== Liver proteome of mice on normal chow, high-fat diet, or high-fat diet with treadmill exercise ==

Mouse livers were compared across three groups: mice fed normal chow, mice fed a high-fat diet and kept sedentary, and mice fed the same high-fat diet while undergoing treadmill exercise training. High-fat feeding is a standard model of metabolic dysfunction-associated steatotic liver disease (MASLD), in which fat builds up in hepatocytes. The study singled out Serpina1e, a mouse alpha-1-antitrypsin paralogue secreted by the liver, as an exercise-responsive hepatic regulator.

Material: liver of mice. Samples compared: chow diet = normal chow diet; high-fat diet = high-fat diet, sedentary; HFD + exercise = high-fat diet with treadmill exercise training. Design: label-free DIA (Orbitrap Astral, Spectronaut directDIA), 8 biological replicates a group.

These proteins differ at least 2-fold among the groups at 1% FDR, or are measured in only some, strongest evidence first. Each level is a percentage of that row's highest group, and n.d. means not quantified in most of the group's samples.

gene,protein,chow diet,high-fat diet,HFD + exercise
Hsd3b5,NADPH-dependent 3-keto-steroid reductase Hsd3b5,100,2,25
Slco1a1,Solute carrier organic anion transporter family member 1A1,100,2,44
Serpina1e,Alpha-1-antitrypsin 1-5,100,6,33
Cyp2b9,Cytochrome P450 2B9,4,100,35
Nat8f7,N-acetyltransferase family 8 member 7,100,11,16
Mup17,Major urinary protein 17,100,6,16
Cyp3a11,Cytochrome P450 3A11,100,36,22
Ifi27l2b,Interferon alpha-inducible protein 27-like protein 2B,13,100,25
C8b,Complement component C8 beta chain,100,26,66
Phlda1,Pleckstrin homology-like domain family A member 1,100,18,58
Egfr,Epidermal growth factor receptor,100,19,58
Urad,2-oxo-4-hydroxy-4-carboxy-5-ureidoimidazoline decarboxylase,100,27,72
Cyp2c55,Cytochrome P450 2C55,100,37,38
Cyp17a1,"Steroid 17-alpha-hydroxylase/17,20 lyase",13,45,100
Nat8,N-acetyltransferase 8,100,26,35
Plin2,Perilipin-2,23,100,39
Nat8f5,Probable N-acetyltransferase family 8 member 5,100,27,38
Il1rn,Interleukin-1 receptor antagonist protein,21,100,61
Hp,Haptoglobin,22,100,45
Cyp7b1,Cytochrome P450 7B1,100,19,45
Gpat3,Glycerol-3-phosphate acyltransferase 3,31,100,80
Epx,Eosinophil peroxidase,14,100,24
Cyp1a2,Cytochrome P450 1A2,100,25,30
Slco2a1,Solute carrier organic anion transporter family member 2A1,100,19,42
Ttc39c,Tetratricopeptide repeat protein 39C,100,28,70
Ces2a,Pyrethroid hydrolase Ces2a,100,34,41
Acot2,"Acyl-coenzyme A thioesterase 2, mitochondrial",34,100,49
Hspb1,Heat shock protein beta-1,10,100,46
Serpina7,Thyroxine-binding globulin,21,100,53
Gba1,Lysosomal acid glucosylceramidase,100,36,59
Plin4,Perilipin-4,14,100,55
Tm7sf2,Delta(14)-sterol reductase TM7SF2,100,31,53
Mup18/Mup6/Mup11,Major urinary protein 18,100,20,47
Ces2c,Acylcarnitine hydrolase,100,49,38
Scpep1,Retinoid-inducible serine carboxypeptidase,100,40,52
Upb1,Beta-ureidopropionase,100,29,45
Mogat1,2-acylglycerol O-acyltransferase 1,22,100,43
Apoa4,Apolipoprotein A-IV,23,100,69
Lifr,Leukemia inhibitory factor receptor,100,39,60
Igf2bp2,Insulin-like growth factor 2 mRNA-binding protein 2,26,100,82
Cyp2c70,Cytochrome P450 2C70,100,36,50
Ces3b,Carboxylesterase 3B,100,33,72
Cyp51a1,Lanosterol 14-alpha demethylase,100,30,49
Lcn2,Neutrophil gelatinase-associated lipocalin,21,100,82
Hao2,2-Hydroxyacid oxidase 2,15,100,65
Serpina3k,Serine protease inhibitor A3K,100,37,87
Cldn1,Claudin-1,100,24,71
S100a9,Protein S100-A9,25,100,77
Abcd2,ATP-binding cassette sub-family D member 2,35,100,62
Sqle,Squalene monooxygenase,100,23,32
Idi1,Isopentenyl-diphosphate Delta-isomerase 1,100,31,55
Cyp4a12b,Cytochrome P450 4A12B,100,24,35
Cyp26a1,Cytochrome P450 26A1,100,28,43
Ugt1a2,UDP-glucuronosyltransferase 1-2,100,39,32
Slc46a3,Lysosomal proton-coupled steroid conjugate and bile acid symporter SLC46A3,100,40,53
Cyp4a12a,Cytochrome P450 4A12A,100,19,32
Vnn1,Pantetheinase,41,100,57
Cyp2c23,Cytochrome P450 2C44,100,34,41
Srxn1,Sulfiredoxin-1,35,100,36
Irf6,Interferon regulatory factor 6,100,36,52
Mthfd1l,"Monofunctional C1-tetrahydrofolate synthase, mitochondrial",27,100,46
Fabp2,"Fatty acid-binding protein, intestinal",46,100,70
Ncoa4,Nuclear receptor coactivator 4,37,100,79
Plin5,Perilipin-5,45,100,73
Impa2,Inositol monophosphatase 2,37,100,56
Cyp2c29,Cytochrome P450 2C29,100,34,46
Gstm3,Glutathione S-transferase Mu 3,38,100,32
Samd9l,Sterile alpha motif domain-containing protein 9-like,41,100,58
Cyp2c54,Cytochrome P450 2C54,100,28,53
Mvk,Mevalonate kinase,100,35,62
Msmo1,Methylsterol monooxygenase 1,100,32,57
Mgll,Monoglyceride lipase,44,100,56
Keg1,Glycine N-acyltransferase-like protein Keg1,100,38,52
Slc44a2,Choline transporter-like protein 2,100,36,71
Cbr3,Carbonyl reductase [NADPH] 3,30,100,35
Rgs16,Regulator of G-protein signaling 16,20,100,60
Acmsd,2-amino-3-carboxymuconate-6-semialdehyde decarboxylase,92,31,100
Acaa1b,"3-ketoacyl-CoA thiolase B, peroxisomal",43,100,55
Cyp7a1,Cytochrome P450 7A1,100,30,52
Gcat,"2-amino-3-ketobutyrate coenzyme A ligase, mitochondrial",100,48,67
Ugt1a9,UDP-glucuronosyltransferase 1A9,100,82,43
Crat,Carnitine O-acetyltransferase,45,100,76
Alpk3,Alpha-protein kinase 3,100,31,46
Osbpl3,Oxysterol-binding protein-related protein 3,28,100,50
Lyve1,Lymphatic vessel endothelial hyaluronic acid receptor 1,42,100,79
Als2,Alsin,100,49,64
Rdh11,Retinol dehydrogenase 11,100,41,53
Mthfr,Methylenetetrahydrofolate reductase (NADPH),37,100,66
Mfsd2a,Sodium-dependent lysophosphatidylcholine symporter 1,36,100,86
Tram1,Translocating chain-associated membrane protein 1,100,42,74
Csad,Cysteine sulfinic acid decarboxylase,100,39,40
Tmem263,Transmembrane protein 263,32,100,42
Bcap29,B-cell receptor-associated protein 29,100,38,67
Bche,Cholinesterase,49,100,66
Slc10a1,Hepatic sodium/bile acid cotransporter,100,36,74
Ctsf,Cathepsin F,100,44,55
Mcm2,DNA replication licensing factor MCM2,34,100,42
Fth1,Ferritin heavy chain,48,80,100
Slc38a4,Sodium-coupled neutral amino acid transporter 4,100,45,71
Mpo,Myeloperoxidase,32,100,73
Epdr1,Mammalian ependymin-related protein 1,100,43,70
Lss,Lanosterol synthase,100,46,52
Cyp4f14,Leukotriene-B4 omega-hydroxylase 3,100,47,78
Mcm3,DNA replication licensing factor MCM3,35,100,39
Ngp,Neutrophilic granule protein,31,100,85
Tdrp,Testis development-related protein,44,100,94
Hmgcr,3-hydroxy-3-methylglutaryl-coenzyme A reductase,100,38,57
P01878,Ig alpha chain C region,100,39,51
Gbp2,Guanylate-binding protein 2,38,100,44
Acnat2,Acyl-coenzyme A amino acid N-acyltransferase 2,50,99,100
Nat8f1,N-acetyltransferase 8F1,100,39,73
Mcm5,DNA replication licensing factor MCM5,38,100,45
Mcm6,DNA replication licensing factor MCM6,33,100,36
Aldoc,Fructose-bisphosphate aldolase C,100,41,54
Mcm4,DNA replication licensing factor MCM4,39,100,37
Mcm7,DNA replication licensing factor MCM7,35,100,37
Wipf3,WAS/WASL-interacting protein family member 3,40,100,67
Ifit3,Interferon-induced protein with tetratricopeptide repeats 3,53,100,48
Mmab,Corrinoid adenosyltransferase MMAB,100,49,69
Abcb10,"ATP-binding cassette sub-family B member 10, mitochondrial",100,49,77
Sult2a8,Sulfotransferase 2A8,100,36,79
Nsdhl,"Sterol-4-alpha-carboxylate 3-dehydrogenase, decarboxylating",100,43,59
Slc35b1,Solute carrier family 35 member B1,100,49,66
Frk,Tyrosine-protein kinase FRK,42,100,92
Atp11c,Phospholipid-transporting ATPase 11C,100,48,72
Ethe1,"Persulfide dioxygenase ETHE1, mitochondrial",100,50,56
Serpina3m,Serine protease inhibitor A3M,92,50,100
Ttc39a,Tetratricopeptide repeat protein 39A,n.d.,100,31
Fdps,Farnesyl pyrophosphate synthase,100,45,65
Slc29a1,Equilibrative nucleoside transporter 1,100,43,81
Tlcd2,TLC domain-containing protein 2,100,49,68
Serpina3n,Serine protease inhibitor A3N,44,100,82
Tmem97,Sigma intracellular receptor 2,100,43,61
Fads2,Acyl-CoA 6-desaturase,49,100,92
Cda,Cytidine deaminase,49,100,57
Nat8f2,N-acetyltransferase family 8 member 2,100,47,78
Mup3,Major urinary protein 3,100,47,72
Prg4,Proteoglycan 4,39,100,67
Csrp2,Cysteine and glycine-rich protein 2,47,100,72
Smc2,Structural maintenance of chromosomes protein 2,36,100,52
Cdh1,Cadherin-1,100,30,70
Lama1,Laminin subunit alpha-1,41,100,62
Gsdme,Gasdermin-E,39,100,70
Lgals3,Galectin-3,38,100,58
B3galt1,"Beta-1,3-galactosyltransferase 1",100,41,65
Ppl,Periplakin,35,100,63
Clca3a1,Calcium-activated chloride channel regulator 3A-1,42,100,63
S100a8,Protein S100-A8,30,100,91
Slc1a4,Neutral amino acid transporter A,55,100,43
Surf6,Surfeit locus protein 6,100,48,67
Anxa2,Annexin A2,37,100,61
Uap1l1,UDP-N-acetylhexosamine pyrophosphorylase-like protein 1,39,100,52
Gsta1,Glutathione S-transferase A1,61,100,44
Mvd,Diphosphomevalonate decarboxylase,100,43,65
Ap1s2,AP-1 complex subunit sigma-2,43,100,64
H1-0,Histone H1.0,100,50,71
Abhd2,Monoacylglycerol lipase ABHD2,49,100,52
Upp2,Uridine phosphorylase 2,67,44,100
Ppp1r3g,Protein phosphatase 1 regulatory subunit 3G,43,40,100
Abtb2,Ankyrin repeat and BTB/POZ domain-containing protein 2,100,47,55
Ids,Iduronate 2-sulfatase,100,36,56
Serpinb8,Serpin B8,48,100,81
Abcc4,ATP-binding cassette sub-family C member 4,54,100,35
Rab30,Ras-related protein Rab-30,50,100,59
Slc38a3,Sodium-coupled neutral amino acid transporter 3,100,49,73
Upp1,Uridine phosphorylase 1,47,100,79
Slc43a1,Large neutral amino acids transporter small subunit 3,100,45,80
Lgals1,Galectin-1,43,100,48
Slc22a7,Solute carrier family 22 member 7,100,42,65
Sft2d2,Vesicle transport protein SFT2B,100,65,37
Lect2,Leukocyte cell-derived chemotaxin-2,45,100,60
Plekha8,Pleckstrin homology domain-containing family A member 8,49,100,76
Nnmt,Nicotinamide N-methyltransferase,46,55,100
Ifit2,Interferon-induced protein with tetratricopeptide repeats 2,43,100,39
Fkbp11,Peptidyl-prolyl cis-trans isomerase FKBP11,100,40,63
Fdft1,Squalene synthase,100,40,70
Itgam,Integrin alpha-M,47,100,84
Cyp39a1,24-hydroxycholesterol 7-alpha-hydroxylase,61,49,100
Stk10,Serine/threonine-protein kinase 10,48,100,65
Dpy19l3,Protein C-mannosyl-transferase DPY19L3,100,40,83
Bri3bp,BRI3-binding protein,100,44,48
Adck5,Uncharacterized aarF domain-containing protein kinase 5,100,49,82
Phospho1,Phosphoethanolamine/phosphocholine phosphatase,45,100,38
Rsad2,S-adenosylmethionine-dependent nucleotide dehydratase RSAD2,38,100,n.d.
Dbn1,Drebrin,48,100,53
Oas1a,2'-5'-oligoadenylate synthase 1A,49,100,66
Ltf,Lactotransferrin,41,100,80
Tgtp2/Tgtp1,T-cell-specific guanine nucleotide triphosphate-binding protein 2,60,100,44
Capg,Macrophage-capping protein,44,100,72
Hpx,Hemopexin,46,100,55
Hpse,Heparanase,100,45,82
Srd5a1,3-oxo-5-alpha-steroid 4-dehydrogenase 1,100,48,63
Nudt18,8-oxo-dGDP phosphatase NUDT18,48,100,65
S100a10,Protein S100-A10,43,100,65
Gpihbp1,Glycosylphosphatidylinositol-anchored high density lipoprotein-binding protein 1,43,100,88
Sort1,Sortilin,100,49,48
Gm12250,Interferon-gamma-inducible GTPase 10,55,100,49
Gna14,Guanine nucleotide-binding protein subunit alpha-14,100,45,54
Fgl1,Fibrinogen-like protein 1,44,100,65
Acsm2,"Acyl-coenzyme A synthetase ACSM2, mitochondrial",100,48,n.d.
Haus4,HAUS augmin-like complex subunit 4,44,100,60
Klhl31,Kelch-like protein 31,44,97,100
Krt20,"Keratin, type I cytoskeletal 20",n.d.,100,45
Hpgds,Hematopoietic prostaglandin D synthase,45,100,63
P01631,Ig kappa chain V-II region 26-10,100,47,90
Lgr4,Leucine-rich repeat-containing G-protein coupled receptor 4,100,47,88
Evl,Ena/VASP-like protein,49,100,58
P01750,Ig heavy chain V region 102,48,73,100
Dpep1,Dipeptidase 1,78,50,100

The lipid-droplet coat proteins perilipin-2 and perilipin-4 peak under the high-fat diet and fall partway back with exercise, in line with fat accumulating in the liver. Several proteins that are strongly male-biased in mouse liver, such as Hsd3b5 and Mup17, drop to a few percent of their chow level on the high-fat diet, while the female-biased Cyp2b9 rises, which fits the known blunting of sex-dimorphic liver expression in obesity. Serpina1e is highest on chow, nearly lost on the high-fat diet, and partly restored in exercised mice.